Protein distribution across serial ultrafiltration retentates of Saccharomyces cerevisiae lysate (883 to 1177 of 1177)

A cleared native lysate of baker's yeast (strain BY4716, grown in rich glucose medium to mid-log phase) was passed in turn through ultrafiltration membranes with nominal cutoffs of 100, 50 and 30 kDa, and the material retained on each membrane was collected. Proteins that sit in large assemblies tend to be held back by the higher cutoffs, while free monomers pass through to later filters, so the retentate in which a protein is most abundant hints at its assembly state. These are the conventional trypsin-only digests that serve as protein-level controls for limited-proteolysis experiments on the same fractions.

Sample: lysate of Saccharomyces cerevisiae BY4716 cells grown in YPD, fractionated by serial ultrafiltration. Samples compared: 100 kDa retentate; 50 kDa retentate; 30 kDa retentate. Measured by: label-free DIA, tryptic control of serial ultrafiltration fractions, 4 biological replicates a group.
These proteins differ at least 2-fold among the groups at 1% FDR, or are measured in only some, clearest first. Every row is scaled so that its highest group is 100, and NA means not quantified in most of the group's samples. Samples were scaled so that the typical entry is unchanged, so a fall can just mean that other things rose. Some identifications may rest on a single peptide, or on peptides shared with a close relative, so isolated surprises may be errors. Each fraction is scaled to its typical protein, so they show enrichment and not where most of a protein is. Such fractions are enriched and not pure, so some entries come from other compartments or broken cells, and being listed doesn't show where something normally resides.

| Symbol | Description | 100 kDa retentate | 50 kDa retentate | 30 kDa retentate |
| --- | --- | --- | --- | --- |
| PBP4 | Protein PBP4 | 42 | 43 | 100 |
| YBR062C | Uncharacterized RING finger protein YBR062C | 46 | 65 | 100 |
| BCD1 | Box C/D snoRNA protein 1 | 29 | NA | 100 |
| PFK2 | ATP-dependent 6-phosphofructokinase subunit beta | 100 | 46 | 80 |
| PCM1 | Phosphoacetylglucosamine mutase | 61 | 100 | 22 |
| DID2 | Vacuolar protein-sorting-associated protein 46 | 48 | 83 | 100 |
| MRH1 | Protein MRH1 | 100 | 43 | 39 |
| AQR1 | Probable transporter AQR1 | 40 | 53 | 100 |
| SFL1 | Flocculation suppression protein | 37 | 82 | 100 |
| FAB1 | 1-phosphatidylinositol 3-phosphate 5-kinase FAB1 | 43 | 100 | 79 |
| GRX1 | Glutaredoxin-1 | 37 | 55 | 100 |
| ELF1 | Transcription elongation factor 1 | 39 | 100 | 94 |
| SLA1 | Actin cytoskeleton-regulatory complex protein SLA1 | 49 | 100 | 97 |
| YPT31 | GTP-binding protein YPT31/YPT8 | 60 | 47 | 100 |
| SRC1 | Inner nuclear membrane protein SRC1 | 40 | 43 | 100 |
| PCC1 | EKC/KEOPS complex subunit PCC1 | 45 | 100 | 61 |
| PKH2 | Serine/threonine-protein kinase PKH2 | 31 | NA | 100 |
| STI1 | Heat shock protein STI1 | 100 | 67 | 50 |
| MMR1 | Mitochondrial MYO2 receptor-related protein 1 | 36 | 75 | 100 |
| HYP2 | Eukaryotic translation initiation factor 5A-1 | 100 | 37 | 48 |
| TIM8 | Mitochondrial import inner membrane translocase subunit TIM8 | 48 | 52 | 100 |
| MET4 | Transcriptional activator of sulfur metabolism MET4 | 45 | 47 | 100 |
| CCT4 | T-complex protein 1 subunit delta | 100 | 46 | 50 |
| PRX1 | Peroxiredoxin PRX1, mitochondrial | 42 | 76 | 100 |
| YLR361C-A | Uncharacterized protein YLR361C-A | 100 | 72 | 44 |
| TCB3 | Tricalbin-3 | 66 | 42 | 100 |
| CUE1 | Coupling of ubiquitin conjugation to ER degradation protein 1 | 100 | 38 | 54 |
| FZF1 | Zinc finger protein FZF1 | 43 | 92 | 100 |
| STF2 | ATPase-stabilizing factor 15 kDa protein | 34 | 45 | 100 |
| BIR1 | Chromosomal passenger complex protein BIR1 | 29 | 100 | 50 |
| TDA1 | Serine/threonine-protein kinase TDA1 | 43 | 77 | 100 |
| SSE1 | Heat shock protein homolog SSE1 | 100 | 50 | 50 |
| WHI5 | G1-specific transcriptional repressor WHI5 | 34 | 100 | 100 |
| TIM50 | Mitochondrial import inner membrane translocase subunit TIM50 | 100 | 23 | 42 |
| PMI40 | Mannose-6-phosphate isomerase | 36 | 100 | 84 |
| ESC1 | Silent chromatin protein ESC1 | 100 | 63 | 47 |
| NOP2 | 25S rRNA (cytosine(2870)-C(5))-methyltransferase | 66 | 47 | 100 |
| JSN1 | Protein JSN1 | 41 | 72 | 100 |
| PPH21 | Serine/threonine-protein phosphatase PP2A-1 catalytic subunit | 31 | 100 | 55 |
| TRR1 | Thioredoxin reductase 1 | 73 | 100 | 31 |
| COX23 | Cytochrome c oxidase-assembly factor COX23, mitochondrial | NA | 33 | 100 |
| BUD4 | Bud site selection protein 4 | 42 | 100 | 72 |
| RET2 | Coatomer subunit delta | 47 | 100 | 48 |
| MSS4 | Phosphatidylinositol 4-phosphate 5-kinase MSS4 | 43 | 46 | 100 |
| PCL8 | PHO85 cyclin-8 | 100 | 72 | 41 |
| UME6 | Transcriptional regulatory protein UME6 | 42 | 50 | 100 |
| MCM3 | DNA replication licensing factor MCM3 | 35 | 63 | 100 |
| PUS4 | tRNA pseudouridine synthase 4 | 100 | NA | 28 |
| PHO5 | Repressible acid phosphatase | 100 | 42 | NA |
| YGR201C | Putative elongation factor 1 gamma homolog | 23 | 100 | NA |
| RIB1 | GTP cyclohydrolase-2 | 48 | 100 | 54 |
| CHD1 | Chromo domain-containing protein 1 | 100 | NA | 31 |
| PDR16 | Phosphatidylinositol transfer protein PDR16 | 60 | 37 | 100 |
| PAM1 | Protein PAM1 | 48 | 77 | 100 |
| NUM1 | Nuclear migration protein NUM1 | 100 | 73 | 48 |
| HAS1 | ATP-dependent RNA helicase HAS1 | 76 | 37 | 100 |
| COX6 | Cytochrome c oxidase subunit 6, mitochondrial | 54 | 39 | 100 |
| YFH1 | Frataxin homolog, mitochondrial | 65 | 38 | 100 |
| HOS4 | Protein HOS4 | 40 | 100 | 91 |
| TIF6 | Eukaryotic translation initiation factor 6 | 100 | 41 | 70 |
| DAM1 | DASH complex subunit DAM1 | 100 | 40 | 56 |
| RPA12 | DNA-directed RNA polymerase I subunit RPA12 | 100 | 49 | 92 |
| SFM1 | Protein arginine N-methyltransferase SFM1 | 36 | 47 | 100 |
| CWC15 | Pre-mRNA-splicing factor CWC15 | 41 | 60 | 100 |
| MFT1 | THO complex subunit MFT1 | 100 | 59 | 35 |
| RPG1 | Eukaryotic translation initiation factor 3 subunit A | 53 | 48 | 100 |
| MIC19 | MICOS complex subunit MIC19 | 46 | 59 | 100 |
| PHO23 | Transcriptional regulatory protein PHO23 | NA | 37 | 100 |
| ARB1 | ABC transporter ATP-binding protein ARB1 | 54 | 40 | 100 |
| CDC73 | Cell division control protein 73 | 61 | 39 | 100 |
| IST1 | Vacuolar protein sorting-associated protein IST1 | 100 | 79 | 36 |
| ARP8 | Actin-like protein ARP8 | 50 | 100 | 56 |
| SYT1 | Arf guanine nucleotide exchange factor SYT1 | 45 | 53 | 100 |
| SHE10 | Outer spore wall assembly protein SHE10 | 100 | 33 | 61 |
| RNR3 | Ribonucleoside-diphosphate reductase large chain 2 | 38 | 100 | 48 |
| UTR1 | NAD(+) kinase | 100 | 39 | 63 |
| HEM4 | Uroporphyrinogen-III synthase | 30 | 84 | 100 |
| UBX7 | UBX domain-containing protein 7 | 71 | 45 | 100 |
| ENT5 | Epsin-5 | NA | 40 | 100 |
| CWC21 | Pre-mRNA-splicing factor CWC21 | NA | 46 | 100 |
| SEC23 | Protein transport protein SEC23 | 100 | 58 | 36 |
| PEX19 | Peroxisomal membrane protein import receptor PEX19 | 100 | 90 | 46 |
| TMA17 | Translation machinery-associated protein 17 | 36 | 71 | 100 |
| TAP42 | Type 2A phosphatase-associated protein 42 | NA | 35 | 100 |
| OTU1 | Ubiquitin thioesterase OTU1 | 43 | 100 | 76 |
| SKG6 | Protein SKG6 | 48 | 95 | 100 |
| NOP53 | Ribosome biogenesis protein NOP53 | 44 | 50 | 100 |
| TIP41 | Type 2A phosphatase activator TIP41 | 44 | 100 | 59 |
| PEA2 | Protein PEA2 | 100 | 40 | 44 |
| RSP5 | E3 ubiquitin-protein ligase RSP5 | 50 | 47 | 100 |
| RLF2 | Chromatin assembly factor 1 subunit A | 43 | 63 | 100 |
| LSC1 | Succinate--CoA ligase [ADP-forming] subunit alpha, mitochondrial | 100 | 82 | 44 |
| RUP1 | UBA domain-containing protein RUP1 | 38 | NA | 100 |
| YNL134C | Uncharacterized protein YNL134C | 29 | 74 | 100 |
| ERG6 | Sterol 24-C-methyltransferase ERG6 | 100 | 40 | 51 |
| LOC1 | 60S ribosomal subunit assembly/export protein LOC1 | 100 | 42 | 77 |
| SNU66 | 66 kDa U4/U6.U5 small nuclear ribonucleoprotein component | 30 | 85 | 100 |
| CCT5 | T-complex protein 1 subunit epsilon | 100 | 86 | 41 |
| ATG26 | Sterol 3-beta-glucosyltransferase | 46 | 100 | 97 |
| SHG1 | COMPASS component SHG1 | 48 | 45 | 100 |
| YML079W | Uncharacterized protein YML079W | 43 | 74 | 100 |
| IES3 | Ino eighty subunit 3 | 100 | 35 | 63 |
| RIX1 | Pre-rRNA-processing protein RIX1 | 42 | 100 | 91 |
| RPL40A/RPL40B | Ubiquitin-ribosomal protein eL40A fusion protein | 100 | 44 | 73 |
| TRM10 | tRNA (guanine(9)-N1)-methyltransferase | 52 | 100 | 37 |
| ECM1 | Shuttling pre-60S factor ECM1 | 60 | 43 | 100 |
| UTP18 | U3 small nucleolar RNA-associated protein 18 | 100 | NA | 32 |
| SNT1 | Probable DNA-binding protein SNT1 | 33 | 100 | 100 |
| RNQ1 | [PIN+] prion protein RNQ1 | 100 | 42 | 66 |
| CDC11 | Cell division control protein 11 | 55 | 41 | 100 |
| ECM19 | Protein ECM19 | 80 | 42 | 100 |
| HEL2 | E3 ubiquitin-protein ligase HEL2 | 44 | 55 | 100 |
| VIR1 | Protein virilizer | NA | 42 | 100 |
| DBP6 | ATP-dependent RNA helicase DBP6 | 35 | 100 | 86 |
| TAE1 | Alpha N-terminal protein methyltransferase 1 | 100 | NA | 49 |
| NOP56 | Nucleolar protein 56 | 100 | 49 | 84 |
| ECM25 | Protein ECM25 | 38 | 79 | 100 |
| CTI6 | Histone deacetylase complex subunit CTI6 | 44 | 100 | 75 |
| YDJ1 | Mitochondrial protein import protein MAS5 | 100 | 45 | 65 |
| GIN4 | Serine/threonine-protein kinase GIN4 | 60 | 49 | 100 |
| YNL208W | Uncharacterized protein YNL208W | 100 | 54 | 43 |
| ALE1 | Lysophospholipid acyltransferase | 71 | 46 | 100 |
| YMR196W | Uncharacterized protein YMR196W | 100 | 53 | 43 |
| OLA1 | Obg-like ATPase 1 | 100 | 50 | 43 |
| RFC1 | Replication factor C subunit 1 | 100 | 42 | 89 |
| VIP1 | Inositol hexakisphosphate and diphosphoinositol-pentakisphosphate kinase | 99 | 45 | 100 |
| NPL6 | Chromatin structure-remodeling complex subunit RSC7 | 100 | 81 | 46 |
| ILV6 | Acetolactate synthase small subunit, mitochondrial | 100 | 44 | 44 |
| YRA1 | RNA annealing protein YRA1 | 100 | 47 | 65 |
| RGC1 | Regulator of the glycerol channel 1 | 50 | 77 | 100 |
| PFK26 | 6-phosphofructo-2-kinase 1 | 47 | 48 | 100 |
| PRP43 | Pre-mRNA-splicing factor ATP-dependent RNA helicase PRP43 | 45 | NA | 100 |
| SIP1 | SNF1 protein kinase subunit beta-1 | 44 | 100 | 81 |
| MKS1 | Negative regulator of RAS-cAMP pathway | 100 | 65 | 47 |
| YME1 | Mitochondrial inner membrane i-AAA protease supercomplex subunit YME1 | 44 | 72 | 100 |
| FIT2 | Facilitator of iron transport 2 | 66 | 49 | 100 |
| RAX2 | Bud site selection protein RAX2 | 100 | 47 | NA |
| ARG1 | Argininosuccinate synthase | 100 | 29 | NA |
| YKL033W-A | Probable pseudouridine-5'-phosphatase YKL033W-A | 41 | 62 | 100 |
| PAH1 | Phosphatidic acid phosphohydrolase 1 | NA | 47 | 100 |
| VAM7 | Vacuolar morphogenesis protein 7 | 48 | 100 | 98 |
| CMK2 | Calcium/calmodulin-dependent protein kinase II | 41 | 68 | 100 |
| MIX14 | Mitochondrial intermembrane space cysteine motif-containing protein MIX14 | NA | 48 | 100 |
| SFP1 | Transcription factor SFP1 | NA | 42 | 100 |
| RPP1B | Large ribosomal subunit protein P1B | 97 | 100 | 34 |
| HNT1 | Adenosine 5'-monophosphoramidase HNT1 | 48 | 85 | 100 |
| NOP10 | H/ACA ribonucleoprotein complex subunit NOP10 | 45 | 79 | 100 |
| SEC14 | SEC14 cytosolic factor | 60 | 41 | 100 |
| RDS3 | Pre-mRNA-splicing factor RDS3 | 46 | 77 | 100 |
| ZTA1 | Probable quinone oxidoreductase | 36 | 61 | 100 |
| HBN1 | Putative nitroreductase HBN1 | 38 | 100 | 46 |
| LAC1 | Ceramide synthase LAC1 | 100 | 39 | 61 |
| SSU72 | RNA polymerase II subunit A C-terminal domain phosphatase SSU72 | 100 | 72 | 50 |
| MAK21 | Ribosome biogenesis protein MAK21 | 45 | 64 | 100 |
| LSM12 | Protein LSM12 | 42 | NA | 100 |
| VPS60 | Vacuolar protein-sorting-associated protein 60 | 49 | 100 | 68 |
| CMD1 | Calmodulin | 47 | 74 | 100 |
| TPI1 | Triosephosphate isomerase | 49 | 100 | 78 |
| OSH2 | Oxysterol-binding protein homolog 2 | 42 | 88 | 100 |
| GNP1 | High-affinity glutamine permease | 100 | NA | 38 |
| ZRG8 | Zinc-regulated protein 8 | 43 | 88 | 100 |
| ELC1 | Elongin-C | 47 | 100 | 71 |
| VBA4 | Vacuolar basic amino acid transporter 4 | 100 | 48 | 56 |
| VHR1 | Transcription factor VHR1 | NA | 46 | 100 |
| CCS1 | Superoxide dismutase 1 copper chaperone | 49 | 100 | 75 |
| SEC24 | Protein transport protein SEC24 | 100 | NA | 39 |
| TUB3 | Tubulin alpha-3 chain | 100 | 41 | NA |
| HSE1 | Class E vacuolar protein-sorting machinery protein HSE1 | 46 | 56 | 100 |
| URE2 | Transcriptional regulator URE2 | NA | 100 | 46 |
| GSY1/GSY2 | Glycogen [starch] synthase isoform 1 | NA | 46 | 100 |
| CET1 | mRNA-capping enzyme subunit beta | 47 | 71 | 100 |
| VPS51 | Vacuolar protein sorting-associated protein 51 | 44 | 100 | 96 |
| RNA1 | Ran GTPase-activating protein 1 | 100 | 88 | 47 |
| MET22 | 3'(2'),5'-bisphosphate nucleotidase | 37 | 100 | 92 |
| MHF2 | Inner kinetochore subunit MHF2 | 37 | 87 | 100 |
| PKH3 | Serine/threonine-protein kinase PKH3 | NA | 39 | 100 |
| FSH1 | Family of serine hydrolases 1 | 44 | 74 | 100 |
| ELP4 | Elongator complex protein 4 | 100 | 44 | 48 |
| VPS21 | Vacuolar protein sorting-associated protein 21 | 100 | 41 | 51 |
| DBP3 | ATP-dependent RNA helicase DBP3 | 100 | NA | 48 |
| HOT1 | High-osmolarity-induced transcription protein 1 | 50 | 100 | 94 |
| SCY1 | Protein kinase-like protein SCY1 | 43 | 67 | 100 |
| YBR085C-A | Uncharacterized protein YBR085C-A | 44 | 49 | 100 |
| YOR304C-A | Uncharacterized protein YOR304C-A | 50 | 64 | 100 |
| NHX1 | Endosomal/prevacuolar sodium/hydrogen exchanger | 100 | NA | 48 |
| ARE1 | Sterol O-acyltransferase 1 | 48 | 45 | 100 |
| CPS1 | Carboxypeptidase S | 100 | NA | 48 |
| UTP25 | U3 small nucleolar RNA-associated protein 25 | 54 | 42 | 100 |
| RDI1 | Rho GDP-dissociation inhibitor | 40 | 82 | 100 |
| YKL023W | Uncharacterized protein YKL023W | NA | 45 | 100 |
| APL6 | AP-3 complex subunit beta | NA | 37 | 100 |
| TSR2 | Pre-rRNA-processing protein TSR2 | 46 | 85 | 100 |
| RPE1 | Ribulose-phosphate 3-epimerase | 43 | 100 | 75 |
| RRP15 | Ribosomal RNA-processing protein 15 | 48 | 71 | 100 |
| SAM2 | S-adenosylmethionine synthase 2 | 100 | 41 | NA |
| YPI1 | Type 1 phosphatases regulator YPI1 | 49 | 100 | 50 |
| PSR1 | Phosphatase PSR1 | 50 | 46 | 100 |
| SPO14 | Phospholipase D1 | 51 | 48 | 100 |
| TIM23 | Mitochondrial import inner membrane translocase subunit TIM23 | 100 | 58 | 42 |
| AHP1 | Peroxiredoxin AHP1 | 46 | 100 | 89 |
| RRP14 | Ribosomal RNA-processing protein 14 | 100 | 50 | 69 |
| REP2 | Partitioning protein REP2 | 100 | 47 | 77 |
| NOP14 | Nucleolar complex protein 14 | 49 | 53 | 100 |
| RTS3 | Protein phosphatase type 2A regulatory subunit RTS3 | NA | 46 | 100 |
| FSH2 | Family of serine hydrolases 2 | 57 | 49 | 100 |
| RPN9 | 26S proteasome regulatory subunit RPN9 | 100 | 47 | 81 |
| SLX9 | Ribosome biogenesis protein SLX9 | 49 | 100 | 77 |
| SGF29 | SAGA complex subunit SGF29 | 74 | 43 | 100 |
| RPN1 | 26S proteasome regulatory subunit RPN1 | 100 | 47 | 70 |
| TFC7 | Transcription factor tau 55 kDa subunit | 100 | 59 | 46 |
| DJP1 | DnaJ-like protein 1 | 49 | 69 | 100 |
| KRE6 | Beta-glucan synthesis-associated protein KRE6 | 100 | 57 | 47 |
| GLO1 | Glyoxalase I | 44 | 100 | 89 |
| SFB3 | SED5-binding protein 3 | 56 | 100 | 48 |
| RRP8 | 25S rRNA (adenine(645)-N(1))-methyltransferase | 48 | 63 | 100 |
| ADP1 | Probable ATP-dependent permease | 100 | 49 | NA |
| RAV1 | Regulator of V-ATPase in vacuolar membrane protein 1 | 90 | 49 | 100 |
| FCP1 | RNA polymerase II subunit A C-terminal domain phosphatase | 53 | 100 | 49 |
| NMD2 | Nonsense-mediated mRNA decay protein 2 | 48 | 100 | 76 |
| CLB2 | G2/mitotic-specific cyclin-2 | NA | 46 | 100 |
| BDH1 | (R,R)-butanediol dehydrogenase | 46 | 100 | 64 |
| SEN1 | Helicase SEN1 | NA | 47 | 100 |
| VMA7 | V-type proton ATPase subunit F | 50 | 61 | 100 |
| SNF5 | SWI/SNF chromatin-remodeling complex subunit SNF5 | 100 | 48 | 86 |
| TDH2 | Glyceraldehyde-3-phosphate dehydrogenase 2 | 100 | 45 | NA |
| RPS0B | Small ribosomal subunit protein uS2B | 100 | 50 | NA |
| PHO12 | Acid phosphatase PHO12 | 100 | 58 | NA |
| OXP1 | 5-oxoprolinase | 100 | 45 | NA |
| PHO3 | Constitutive acid phosphatase | 100 | 60 | NA |
| RPL11A/RPL11B | Large ribosomal subunit protein uL5A | NA | 100 | 51 |
| GSP2 | GTP-binding nuclear protein GSP2/CNR2 | NA | 49 | 100 |
| ANP1 | Mannan polymerase II complex ANP1 subunit | 100 | NA | 34 |
| BNA5 | Kynureninase | 100 | 54 | NA |
| YDL086W | Putative carboxymethylenebutenolidase | 46 | 100 | NA |
| TY1B-DR4 | Transposon Ty1-DR4 Gag-Pol polyprotein | NA | 64 | 100 |
| GAS3 | Probable 1,3-beta-glucanosyltransferase GAS3 | 100 | 68 | NA |
| ROM2 | RHO1 GDP-GTP exchange protein 2 | NA | 50 | 100 |
| SDH8 | Succinate dehydrogenase assembly factor 4, mitochondrial | NA | 78 | 100 |
| AAP1 | Alanine/arginine aminopeptidase | 65 | 100 | NA |
| SOD2 | Superoxide dismutase [Mn], mitochondrial | 100 | 82 | NA |
| YER010C | 4-hydroxy-4-methyl-2-oxoglutarate aldolase | 100 | 80 | NA |
| NIF3 | NGG1-interacting factor 3 | 74 | 100 | NA |
| UTR2 | Congo red hypersensitive protein 2 | 81 | 100 | NA |
| MOT1 | TATA-binding protein-associated factor MOT1 | NA | 100 | 82 |
| REH1 | Cytoplasmic 60S subunit biogenesis factor REH1 | 84 | NA | 100 |
| DPH5 | Diphthine methyl ester synthase | 90 | 100 | NA |
| TY1B-DR3 | Transposon Ty1-DR3 Gag-Pol polyprotein | 100 | NA | 98 |
| DOG1 | 2-deoxyglucose-6-phosphate phosphatase 1 | NA | NA | 100 |
| SIP5 | Protein SIP5 | NA | NA | 100 |
| MIC26 | MICOS subunit MIC26 | NA | 100 | NA |
| PHO11/PHO12 | Acid phosphatase PHO11 | NA | NA | 100 |
| GLT1 | Glutamate synthase [NADH] | 100 | NA | NA |
| TY1B-H/TY1B-ER2/TY1B-LR1 | Transposon Ty1-H Gag-Pol polyprotein | NA | 100 | NA |
| NCE102 | Non-classical export protein 2 | 100 | NA | NA |
| RPS26B | Small ribosomal subunit protein eS26B | 100 | NA | NA |
| RPB2 | DNA-directed RNA polymerase II subunit RPB2 | 100 | NA | NA |
| GSY2 | Glycogen [starch] synthase isoform 2 | 100 | NA | NA |
| ADE2 | Phosphoribosylaminoimidazole carboxylase | 100 | NA | NA |
| VTC1 | Vacuolar transporter chaperone complex subunit 1 | 100 | NA | NA |
| RPL36A | Large ribosomal subunit protein eL36A | 100 | NA | NA |
| EDC1 | Enhancer of mRNA-decapping protein 1 | 100 | NA | NA |
| MDJ1 | DnaJ homolog 1, mitochondrial | 100 | NA | NA |
| TY1B-LR2/TY1B-PL | Transposon Ty1-LR2 Gag-Pol polyprotein | 100 | NA | NA |
| YCP4 | Flavoprotein-like protein YCP4 | 100 | NA | NA |
| RPS13 | Small ribosomal subunit protein uS15 | 100 | NA | NA |
| RPL11B | Large ribosomal subunit protein uL5B | 100 | NA | NA |
| RPL15A | Large ribosomal subunit protein eL15A | 100 | NA | NA |
| VAM6 | Vacuolar morphogenesis protein 6 | 100 | NA | NA |
| RPL17B | Large ribosomal subunit protein uL22B | 100 | NA | NA |
| RPL29 | Large ribosomal subunit protein eL29 | 100 | NA | NA |
| RPL39 | Large ribosomal subunit protein eL39 | 100 | NA | NA |
| RPL34A | Large ribosomal subunit protein eL34A | 100 | NA | NA |
| RPL9B | Large ribosomal subunit protein uL6B | 100 | NA | NA |
| PSG1 | PMA1 stabilization in the Golgi protein 1 | 100 | NA | NA |
| SMD1 | Small nuclear ribonucleoprotein Sm D1 | 100 | NA | NA |
| VPH1 | V-type proton ATPase subunit a, vacuolar isoform | 100 | NA | NA |
| RRP4 | Exosome complex component RRP4 | 100 | NA | NA |
| TOM7 | Mitochondrial import receptor subunit TOM7 | 100 | NA | NA |
| PRE6 | Proteasome subunit alpha type-4 | 100 | NA | NA |
| PRS1 | Ribose-phosphate pyrophosphokinase 1 | 100 | NA | NA |
| MON2 | Protein MON2 | 100 | NA | NA |
| HXT3 | Low-affinity glucose transporter HXT3 | 100 | NA | NA |
| SBH2 | Protein transport protein SBH2 | 100 | NA | NA |
| RPL31B | Large ribosomal subunit protein eL31B | 100 | NA | NA |
| GCD6 | Translation initiation factor eIF2B subunit epsilon | 100 | NA | NA |
| VMA9 | V-type proton ATPase subunit e | 100 | NA | NA |
| PUP1 | Proteasome subunit beta type-2 | 100 | NA | NA |
| HEM2 | Delta-aminolevulinic acid dehydratase | 100 | NA | NA |
| FAS1 | Fatty acid synthase subunit beta | 100 | NA | NA |
| PYC2 | Pyruvate carboxylase 2 | 100 | NA | NA |
| LIP1 | Ceramide synthase subunit LIP1 | 100 | NA | NA |
| TMA10 | Translation machinery-associated protein 10 | 100 | NA | NA |
| TY1B-MR1 | Transposon Ty1-MR1 Gag-Pol polyprotein | 100 | NA | NA |
| RPO21 | DNA-directed RNA polymerase II subunit RPB1 | 100 | NA | NA |
| GTF1 | Glutamyl-tRNA(Gln) amidotransferase subunit F, mitochondrial | NA | NA | 100 |